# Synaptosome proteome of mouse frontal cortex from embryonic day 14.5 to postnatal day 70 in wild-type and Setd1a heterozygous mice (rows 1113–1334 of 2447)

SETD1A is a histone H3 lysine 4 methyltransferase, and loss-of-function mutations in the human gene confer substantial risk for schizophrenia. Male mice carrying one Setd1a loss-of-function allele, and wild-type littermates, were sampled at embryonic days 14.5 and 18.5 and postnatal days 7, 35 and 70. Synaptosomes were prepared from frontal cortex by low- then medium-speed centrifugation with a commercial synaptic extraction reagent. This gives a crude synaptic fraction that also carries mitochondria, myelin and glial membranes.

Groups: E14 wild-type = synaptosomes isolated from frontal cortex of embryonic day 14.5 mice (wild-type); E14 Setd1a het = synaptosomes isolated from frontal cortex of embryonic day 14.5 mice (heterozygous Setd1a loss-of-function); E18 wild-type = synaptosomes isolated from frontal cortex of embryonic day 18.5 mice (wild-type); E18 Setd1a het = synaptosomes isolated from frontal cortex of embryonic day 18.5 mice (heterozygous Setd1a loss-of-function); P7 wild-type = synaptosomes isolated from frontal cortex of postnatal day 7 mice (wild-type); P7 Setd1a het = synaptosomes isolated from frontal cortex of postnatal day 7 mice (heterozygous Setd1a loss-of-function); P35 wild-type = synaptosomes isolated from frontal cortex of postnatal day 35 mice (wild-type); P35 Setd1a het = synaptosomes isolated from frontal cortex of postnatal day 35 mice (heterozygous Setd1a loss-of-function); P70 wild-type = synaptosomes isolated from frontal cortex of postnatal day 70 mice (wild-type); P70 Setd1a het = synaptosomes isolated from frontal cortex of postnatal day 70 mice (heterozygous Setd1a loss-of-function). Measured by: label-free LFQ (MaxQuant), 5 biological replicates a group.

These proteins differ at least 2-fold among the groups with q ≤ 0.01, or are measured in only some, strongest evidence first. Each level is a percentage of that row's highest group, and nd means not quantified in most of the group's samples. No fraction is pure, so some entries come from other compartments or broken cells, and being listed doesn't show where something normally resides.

symbol,description,E14 wild-type,E14 Setd1a het,E18 wild-type,E18 Setd1a het,P7 wild-type,P7 Setd1a het,P35 wild-type,P35 Setd1a het,P70 wild-type,P70 Setd1a het
Slc25a13,"Electrogenic aspartate/glutamate antiporter SLC25A13, mitochondrial",85,100,60,41,24,19,42,40,44,32
Sestd1,SEC14 domain and spectrin repeat-containing protein 1,45,37,75,83,72,100,26,28,22,26
Cyrib,CYFIP-related Rac1 interactor B,36,36,47,59,100,95,99,93,96,98
Lrrc59,Leucine-rich repeat-containing protein 59,99,100,82,67,68,62,34,30,33,31
Nefh,Neurofilament heavy polypeptide,nd,nd,nd,nd,11,nd,97,100,98,93
Atic,Bifunctional purine biosynthesis protein ATIC,88,77,71,100,66,72,33,34,43,46
Ezr,Ezrin,100,83,57,44,24,17,48,48,51,41
Crip2,Cysteine-rich protein 2,31,30,45,49,93,100,49,42,40,40
Samm50,Sorting and assembly machinery component 50 homolog,42,45,42,30,33,30,75,78,90,100
Clip2,CAP-Gly domain-containing linker protein 2,43,37,71,66,89,100,37,33,37,37
RTRAF,"RNA transcription, translation and transport factor protein",62,74,78,100,68,50,27,20,22,25
Akap1,"A-kinase anchor protein 1, mitochondrial",80,76,80,100,39,41,21,23,23,20
Cd47,Leukocyte surface antigen CD47,nd,23,50,41,100,97,97,95,88,95
Slc25a46,Mitochondrial outer membrane protein SLC25A46,30,30,39,28,38,47,96,97,100,90
Rtn4,Reticulon-4,62,62,91,85,100,96,39,36,35,39
Nedd4l,E3 ubiquitin-protein ligase NEDD4-like,91,89,100,96,33,32,43,38,29,29
Ndufv1,"NADH dehydrogenase [ubiquinone] flavoprotein 1, mitochondrial",35,32,44,33,42,39,99,92,93,100
Cbarp,Voltage-dependent calcium channel beta subunit-associated regulatory protein,28,24,52,40,54,40,100,82,86,84
Tomm70,Mitochondrial import receptor subunit TOM70,30,36,39,30,37,42,74,78,91,100
Rpl35a,Large ribosomal subunit protein eL33,54,100,36,46,22,32,7,10,8,12
Lasp1,LIM and SH3 domain protein 1,31,29,56,51,69,95,94,81,83,100
Carhsp1,Calcium-regulated heat stable protein 1,71,53,87,100,28,21,nd,nd,15,nd
Uqcrc2,"Cytochrome b-c1 complex subunit 2, mitochondrial",44,42,42,31,36,34,88,87,95,100
Akr1a1,Aldo-keto reductase family 1 member A1,36,31,47,62,90,100,81,71,76,76
Edc3,Enhancer of mRNA-decapping protein 3,100,73,67,54,21,24,nd,nd,17,18
Clns1a,Methylosome subunit pICln,74,100,43,47,33,31,16,nd,nd,nd
Aldh1b1,"Aldehyde dehydrogenase X, mitochondrial",22,26,70,65,86,100,92,99,66,81
Vasp,Vasodilator-stimulated phosphoprotein,63,84,100,88,71,61,22,20,19,21
Gpx4,Phospholipid hydroperoxide glutathione peroxidase GPX4,33,23,33,25,43,40,66,92,88,100
Mfn2,Mitofusin-2,31,33,36,40,38,46,83,90,97,100
Hars1,"Histidine--tRNA ligase, cytoplasmic",80,70,69,96,88,100,38,38,36,34
Hnrnpa3,Heterogeneous nuclear ribonucleoprotein A3,72,100,79,75,28,26,24,27,13,14
Hibadh,"3-hydroxyisobutyrate dehydrogenase, mitochondrial",44,36,40,35,35,32,80,77,94,100
Arhgef2,Rho guanine nucleotide exchange factor 2,69,64,48,47,42,35,92,95,86,100
Cacnb3,Voltage-dependent L-type calcium channel subunit beta-3,26,21,41,17,41,34,73,91,82,100
Cpne6,Copine-6,nd,nd,27,18,58,67,84,100,100,93
Grb10,Growth factor receptor-bound protein 10,100,79,13,13,nd,10,nd,nd,nd,nd
Cox7a2,"Cytochrome c oxidase subunit 7A2, mitochondrial",nd,nd,6,nd,12,13,42,59,43,100
Ogdh,2-oxoglutarate dehydrogenase complex component E1,14,20,14,21,17,16,50,100,47,70
Evi5l,Ecotropic viral integration site 5 like,25,24,57,71,95,100,26,26,24,22
Pde10a,"cAMP and cAMP-inhibited cGMP 3',5'-cyclic phosphodiesterase 10A",9,11,27,23,9,14,69,100,80,77
Arl3,ADP-ribosylation factor-like protein 3,80,85,86,100,80,71,37,33,34,34
Src,Proto-oncogene tyrosine-protein kinase Src,96,91,100,87,66,62,47,44,41,42
Eif3f,Eukaryotic translation initiation factor 3 subunit F,85,100,57,58,51,38,18,23,22,23
Adgrl1,Adhesion G protein-coupled receptor L1,29,29,67,61,100,99,82,78,76,71
Thnsl1,Threonine synthase-like 1,24,28,40,25,52,35,100,81,78,59
Psmc1,26S proteasome regulatory subunit 4,79,91,78,100,70,68,44,42,36,36
Psmd4,26S proteasome non-ATPase regulatory subunit 4,100,82,78,97,70,75,42,37,37,29
Fh,"Fumarate hydratase, mitochondrial",33,34,36,33,46,45,79,77,87,100
Efnb3,Ephrin-B3,77,60,100,63,78,73,22,24,20,23
Lrrc4b,Leucine-rich repeat-containing protein 4B,75,92,98,100,65,63,38,44,35,34
Ndufs6,"NADH dehydrogenase [ubiquinone] iron-sulfur protein 6, mitochondrial",23,28,32,25,27,35,100,91,82,78
Adgrl2,Adhesion G protein-coupled receptor L2,46,62,100,78,57,65,28,23,21,23
Rps24,Small ribosomal subunit protein eS24,100,89,58,59,41,42,25,26,27,28
Rnf214,RING finger protein 214,100,100,90,94,71,75,34,35,30,28
Slc25a27,Mitochondrial uncoupling protein 4,27,30,41,28,24,27,93,100,85,94
Ndufs7,"NADH dehydrogenase [ubiquinone] iron-sulfur protein 7, mitochondrial",34,32,38,27,41,37,100,93,98,82
Cdipt,CDP-diacylglycerol--inositol 3-phosphatidyltransferase,nd,nd,14,nd,15,nd,57,59,66,100
Pgam1,Phosphoglycerate mutase 1,45,36,37,46,57,56,88,87,100,99
Myg1,MYG1 exonuclease,85,100,78,83,31,33,nd,nd,20,20
Sh3bgrl,Adapter Sh3bgrl,65,69,45,100,50,43,22,20,15,16
Plxna3,Plexin-A3,61,86,100,82,47,44,16,19,31,11
Fam162a,Protein FAM162A,57,63,33,30,16,36,83,94,100,81
Slc7a14,Solute carrier family 7 member 14,nd,nd,20,nd,22,18,86,100,94,97
Sarnp,SAP domain-containing ribonucleoprotein,95,100,38,79,18,15,nd,nd,nd,11
Gabbr1,Gamma-aminobutyric acid type B receptor subunit 1,31,30,57,44,100,93,84,82,74,85
Smc4,Structural maintenance of chromosomes protein 4,80,100,12,12,nd,nd,nd,nd,nd,nd
Klc1,Kinesin light chain 1,78,69,78,85,90,100,35,40,35,45
Ap3d1,AP-3 complex subunit delta-1,37,37,47,48,72,71,98,100,98,99
Bcas3,BCAS3 microtubule associated cell migration factor,nd,29,36,34,51,43,83,75,91,100
Rpl5,Large ribosomal subunit protein uL18,88,100,71,70,35,47,21,18,22,25
Trim67,Tripartite motif-containing protein 67,28,21,82,100,97,99,nd,nd,nd,nd
Retreg3,Reticulophagy regulator 3,100,94,95,48,37,35,26,23,22,22
Pgls,6-phosphogluconolactonase,61,52,81,100,88,82,37,38,23,22
App,Amyloid-beta precursor protein,29,30,49,54,60,71,87,96,89,100
Macf1,"Microtubule-actin cross-linking factor 1, isoforms 1/2/3/4",73,74,100,94,87,92,44,43,45,43
Arpc2,Actin-related protein 2/3 complex subunit 2,36,37,49,46,67,74,87,99,100,91
Ap1b1,AP-1 complex subunit beta-1,35,39,37,42,46,43,74,82,89,100
Dhx29,ATP-dependent RNA helicase DHX29,93,100,63,65,24,20,nd,22,24,21
Kif5b,Kinesin-1 heavy chain,100,87,96,91,90,82,46,41,40,45
Cttnbp2,Cortactin-binding protein 2,32,28,55,48,61,57,100,90,78,82
Idi1,Isopentenyl-diphosphate Delta-isomerase 1,53,56,55,100,80,76,39,36,25,19
Serpine2,Glia-derived nexin,nd,nd,32,28,100,84,23,37,24,24
Akt3,RAC-gamma serine/threonine-protein kinase,43,37,68,57,100,98,34,22,26,25
Prdx4,Peroxiredoxin-4,99,100,48,51,32,36,22,36,25,37
Gng3,Guanine nucleotide-binding protein G(I)/G(S)/G(O) subunit gamma-3,nd,nd,nd,30,18,21,89,100,75,96
Psmd3,26S proteasome non-ATPase regulatory subunit 3,100,90,88,95,65,60,45,44,41,40
Strn,Striatin,29,37,40,46,55,58,89,100,83,78
Myo5a,Unconventional myosin-Va,40,39,65,58,88,89,89,92,100,95
Hook3,Protein Hook homolog 3,100,88,74,91,64,64,40,39,34,40
Arhgap1,Rho GTPase-activating protein 1,36,42,38,42,53,59,97,83,100,94
Srsf6,Serine/arginine-rich splicing factor 6,100,67,47,46,16,21,nd,nd,nd,nd
Hsp90ab1,Heat shock protein HSP 90-beta,100,89,69,72,70,68,39,38,45,40
Stx12,Syntaxin-12,78,85,100,97,85,87,42,37,43,43
Ckap4,Cytoskeleton-associated protein 4,100,97,95,81,88,91,46,44,35,33
Ppa2,"Inorganic pyrophosphatase 2, mitochondrial",36,34,34,33,31,29,91,98,100,99
Dpp3,Dipeptidyl peptidase 3,100,89,66,81,79,78,52,46,34,33
Micu3,"Calcium uptake protein 3, mitochondrial",nd,nd,nd,nd,22,23,90,100,88,98
Cntn6,Contactin-6,nd,nd,24,27,84,100,nd,nd,nd,19
Pfn2,Profilin-2,37,42,55,69,98,100,92,89,95,100
Mras,Ras-related protein M-Ras,26,26,42,41,62,58,90,89,100,80
Hspa14,Heat shock 70 kDa protein 14,89,100,40,33,31,25,nd,nd,nd,19
Septin9,Septin-9,80,100,59,52,34,36,42,41,50,48
Pgp,Glycerol-3-phosphate phosphatase,24,24,22,31,51,40,63,63,100,80
Atp5me,"ATP synthase F(0) complex subunit e, mitochondrial",31,30,44,33,37,43,100,99,84,89
Psmc4,26S proteasome regulatory subunit 6B,91,75,83,100,71,72,43,40,38,40
Tbcb,Tubulin-folding cofactor B,43,37,64,53,72,100,18,18,23,32
Ppp3r1,Calcineurin subunit B type 1,nd,nd,nd,nd,14,nd,67,100,60,76
Oxct1,"Succinyl-CoA:3-ketoacid coenzyme A transferase 1, mitochondrial",26,36,42,34,83,76,100,90,54,59
Mrpl1,Large ribosomal subunit protein uL1m,93,100,70,50,51,49,34,32,27,24
Rab3d,Ras-related protein Rab-3D,27,26,36,37,67,63,98,100,nd,90
Ube2o,(E3-independent) E2 ubiquitin-conjugating enzyme UBE2O,39,34,53,51,97,100,61,60,59,58
Rcn2,Reticulocalbin-2,73,100,58,75,37,29,46,47,44,43
Psmd11,26S proteasome non-ATPase regulatory subunit 11,98,96,90,100,75,69,45,48,43,39
Luc7l2,Putative RNA-binding protein Luc7-like 2,84,100,49,70,14,15,nd,nd,nd,nd
Rabggta,Geranylgeranyl transferase type-2 subunit alpha,27,30,32,39,94,78,67,98,100,82
Farp1,"FERM, ARHGEF and pleckstrin domain-containing protein 1",44,44,76,68,100,95,42,42,37,39
Cdk5,Cyclin-dependent kinase 5,41,35,50,49,78,76,80,89,92,100
Cse1l,Exportin-2,100,84,66,77,66,67,31,35,38,40
Tsn,Translin,69,71,85,100,81,72,32,26,25,27
Isoc1,Isochorismatase domain-containing protein 1,79,86,78,92,100,100,35,26,27,33
Acsl4,Long-chain-fatty-acid--CoA ligase 4,21,21,35,23,89,100,31,34,28,28
Enoph1,Enolase-phosphatase E1,33,21,22,36,55,42,57,56,93,100
Ndufb10,NADH dehydrogenase [ubiquinone] 1 beta subcomplex subunit 10,36,38,41,31,41,35,90,79,87,100
Ppfia2,Liprin-alpha-2,27,30,80,78,99,100,44,60,55,60
Eif4b,Eukaryotic translation initiation factor 4B,98,100,64,79,50,53,40,36,34,40
Golgb1,Golgin B1,74,100,55,44,36,41,18,25,18,18
Pdia3,Protein disulfide-isomerase A3,93,100,88,73,65,69,44,44,43,41
Ddhd1,Phospholipase DDHD1,nd,20,nd,25,nd,55,85,80,81,100
Cs,"Citrate synthase, mitochondrial",37,51,45,34,49,51,91,89,97,100
Nmt1,Glycylpeptide N-tetradecanoyltransferase 1,84,100,45,60,46,38,32,26,27,29
Cisd2,CDGSH iron-sulfur domain-containing protein 2,92,100,71,60,35,25,33,28,38,29
Evl,Ena/VASP-like protein,61,49,76,100,70,77,32,31,38,34
Lpcat1,Lysophosphatidylcholine acyltransferase 1,76,91,100,92,80,74,27,27,44,22
Uba1,Ubiquitin-like modifier-activating enzyme 1,69,65,85,100,89,83,43,40,43,46
Ndufv2,"NADH dehydrogenase [ubiquinone] flavoprotein 2, mitochondrial",39,35,47,40,41,37,93,100,98,99
Cfl1,Cofilin-1,48,43,69,75,89,100,46,46,42,36
Ppm1f,Protein phosphatase 1F,29,28,27,37,35,37,83,76,96,100
Bcs1l,Mitochondrial chaperone BCS1,36,48,42,33,29,28,75,83,100,97
Pcdh7,Protocadherin 7,28,35,65,48,100,94,75,75,75,68
Atp6v0c,V-type proton ATPase 16 kDa proteolipid subunit c,11,18,11,14,20,23,65,65,68,100
Sec24c,"SEC24 homolog C, COPII coat complex component",100,89,89,79,57,54,41,41,40,38
Ythdf1,YTH domain-containing family protein 1,94,100,52,61,25,26,20,37,34,31
Faf2,FAS-associated factor 2,91,100,70,58,32,28,33,30,36,33
Kif5c,Kinesin heavy chain isoform 5C,78,77,93,90,94,100,43,44,44,43
Psmd5,26S proteasome non-ATPase regulatory subunit 5,99,100,91,92,66,45,33,29,34,37
Trim2,Tripartite motif-containing protein 2,34,35,67,72,96,100,49,41,50,51
Hip1r,Huntingtin-interacting protein 1-related protein,41,31,59,60,88,87,100,74,84,77
Ndufa6,NADH dehydrogenase [ubiquinone] 1 alpha subcomplex subunit 6,36,41,43,33,36,37,87,95,88,100
Gstp1/Gstp2,Glutathione S-transferase P 1,39,34,57,73,76,76,85,81,100,99
Ctbp2,C-terminal-binding protein 2,98,100,77,99,28,26,30,26,27,18
Basp1,Brain acid soluble protein 1,29,33,47,54,42,56,92,100,65,73
Rpl36,Large ribosomal subunit protein eL36,100,85,69,60,33,44,20,23,22,19
Mrpl28,Large ribosomal subunit protein bL28m,79,100,45,34,33,40,nd,23,25,16
Rims1,Regulating synaptic membrane exocytosis protein 1,nd,nd,27,nd,49,49,92,100,86,93
Sri,Sorcin,29,31,36,60,93,100,72,71,84,80
Fth1,Ferritin heavy chain,18,14,35,43,17,26,61,65,66,100
Mccc1,"Methylcrotonoyl-CoA carboxylase subunit alpha, mitochondrial",83,100,67,40,32,28,65,53,71,59
Cyld,Ubiquitin carboxyl-terminal hydrolase CYLD,nd,nd,nd,nd,26,18,85,89,95,100
Ywhaz,14-3-3 protein zeta/delta,40,41,49,55,77,96,91,91,100,97
Pfdn2,Prefoldin subunit 2,73,86,100,98,63,60,25,41,24,25
Uggt1,UDP-glucose:glycoprotein glucosyltransferase 1,91,100,79,70,56,50,45,41,44,39
Gnb1,Guanine nucleotide-binding protein G(I)/G(S)/G(T) subunit beta-1,37,38,57,50,61,70,85,86,96,100
Sh3gl3,Endophilin-A3,nd,nd,nd,18,33,34,60,67,92,100
Cd200,OX-2 membrane glycoprotein,21,29,77,61,83,100,48,58,40,44
Rbm12,RNA-binding protein 12,94,100,54,70,16,16,nd,nd,nd,nd
H1-2,Histone H1.2,73,63,100,44,7,11,nd,nd,nd,nd
Uqcrfs1,"Cytochrome b-c1 complex subunit Rieske, mitochondrial",36,43,43,33,45,42,94,96,99,100
Etf1,Eukaryotic peptide chain release factor subunit 1,87,100,72,66,57,60,34,37,31,33
Ppp5c,Serine/threonine-protein phosphatase 5,46,36,37,46,57,53,100,89,93,92
Mcrip1,Mapk-regulated corepressor-interacting protein 1,99,100,55,64,44,34,28,31,nd,21
Psma7,Proteasome subunit alpha type-7,82,76,84,100,67,63,43,41,40,41
Dpysl2,Dihydropyrimidinase-related protein 2,45,38,66,77,100,97,70,65,84,86
Mrpl4,Large ribosomal subunit protein uL4m,77,100,70,46,52,55,33,38,28,22
Gnai2,Guanine nucleotide-binding protein G(i) subunit alpha-2,95,100,67,61,43,43,42,42,43,50
Ndufa12,NADH dehydrogenase [ubiquinone] 1 alpha subcomplex subunit 12,29,31,35,28,31,35,70,79,86,100
Mycbp2,E3 ubiquitin-protein ligase MYCBP2,69,72,100,89,91,84,31,31,28,26
Lrrc57,Leucine-rich repeat-containing protein 57,52,48,51,39,34,37,98,100,98,89
H4c1,Histone H4,87,49,100,63,9,16,18,21,5,7
Stx8,Syntaxin-8,93,100,84,94,44,51,32,27,37,36
Prrc2b,Protein PRRC2B,100,95,55,77,40,53,29,nd,21,21
Mink1,Misshapen-like kinase 1,nd,nd,nd,nd,26,25,88,100,71,88
Gnas,Guanine nucleotide-binding protein G(s) subunit alpha isoforms short,92,93,100,88,45,49,47,48,49,52
Pycr2,Pyrroline-5-carboxylate reductase 2,81,100,65,55,29,32,32,36,31,33
Scamp1,Secretory carrier-associated membrane protein 1,36,41,64,73,71,74,83,89,95,100
Tkt,Transketolase,92,82,96,100,100,95,45,44,51,53
Uqcrh,"Cytochrome b-c1 complex subunit 6, mitochondrial",10,10,10,26,18,19,51,57,66,100
Ptrh2,"Peptidyl-tRNA hydrolase 2, mitochondrial",85,100,56,42,31,25,24,22,21,31
Abcf1,ATP-binding cassette sub-family F member 1,100,92,70,60,69,62,25,29,28,28
Sparcl1,SPARC-like protein 1,nd,nd,31,29,93,100,85,72,88,79
Cdk1,Cyclin-dependent kinase 1,84,100,19,21,nd,nd,nd,nd,nd,nd
Dnpep,Aspartyl aminopeptidase,78,66,84,100,73,76,43,44,42,38
Brsk1,Serine/threonine-protein kinase BRSK1,45,32,49,56,76,75,78,100,83,82
Prodh,"Proline dehydrogenase 1, mitochondrial",19,18,nd,nd,nd,nd,89,100,70,89
Mdh2,"Malate dehydrogenase, mitochondrial",39,43,52,39,51,46,93,88,99,100
Ncapd2,Condensin complex subunit 1,95,100,16,17,nd,nd,nd,nd,nd,nd
Snd1,Staphylococcal nuclease domain-containing protein 1,100,99,63,57,68,63,40,39,39,40
Aco1,Cytoplasmic aconitate hydratase,89,93,89,99,100,93,55,45,39,42
Psmc6,26S proteasome regulatory subunit 10B,98,90,80,100,74,77,43,46,41,44
Macrod2,ADP-ribose glycohydrolase MACROD2,nd,11,33,42,92,100,nd,nd,nd,nd
Glrx,Glutaredoxin-1,nd,nd,22,26,39,36,61,73,79,100
Csnk2a2,Casein kinase II subunit alpha',36,42,30,42,71,62,100,93,87,97
Fsd1,Fibronectin type III and SPRY domain-containing protein 1,30,22,53,51,100,88,38,54,44,54
Nras,GTPase NRas,100,98,98,71,53,54,52,49,33,38
Plxnb1,Plexin-B1,84,100,48,41,31,24,36,37,49,48
Mark1,Serine/threonine-protein kinase MARK1,33,31,60,49,100,97,89,80,77,79
Pitrm1,"Presequence protease, mitochondrial",90,100,61,45,33,37,45,49,36,43
Adrm1,Proteasomal ubiquitin receptor ADRM1,100,92,87,92,86,60,42,37,38,46
Frrs1l,DOMON domain-containing protein FRRS1L,nd,nd,13,nd,29,33,65,93,100,97
Celsr3,Cadherin EGF LAG seven-pass G-type receptor 3,96,78,100,74,27,26,nd,nd,nd,nd
Dgkb,Diacylglycerol kinase beta,nd,nd,nd,nd,18,nd,71,88,92,100
Nrp1,Neuropilin-1,91,94,100,36,29,21,25,23,22,23
Ppil1,Peptidyl-prolyl cis-trans isomerase-like 1,73,75,50,100,73,90,33,32,17,40
Oat,"Ornithine aminotransferase, mitochondrial",100,97,61,49,45,46,35,34,36,36
Mcam,Cell surface glycoprotein MUC18,72,100,28,23,nd,nd,15,nd,nd,nd
Mapk3,Mitogen-activated protein kinase 3,34,37,48,46,86,100,71,68,74,79
Ppt1,Palmitoyl-protein thioesterase 1,33,36,25,25,24,26,43,39,95,100
Dhcr7,7-dehydrocholesterol reductase,60,54,63,49,100,99,45,39,31,27
Clic4,Chloride intracellular channel protein 4,100,86,46,61,24,22,55,51,46,55
Fmn2,Formin-2,29,27,40,36,nd,34,87,81,91,100
Cpne2,Copine-2,24,22,44,43,94,100,26,29,23,22
Rhob,Rho-related GTP-binding protein RhoB,39,26,76,79,76,81,100,85,82,76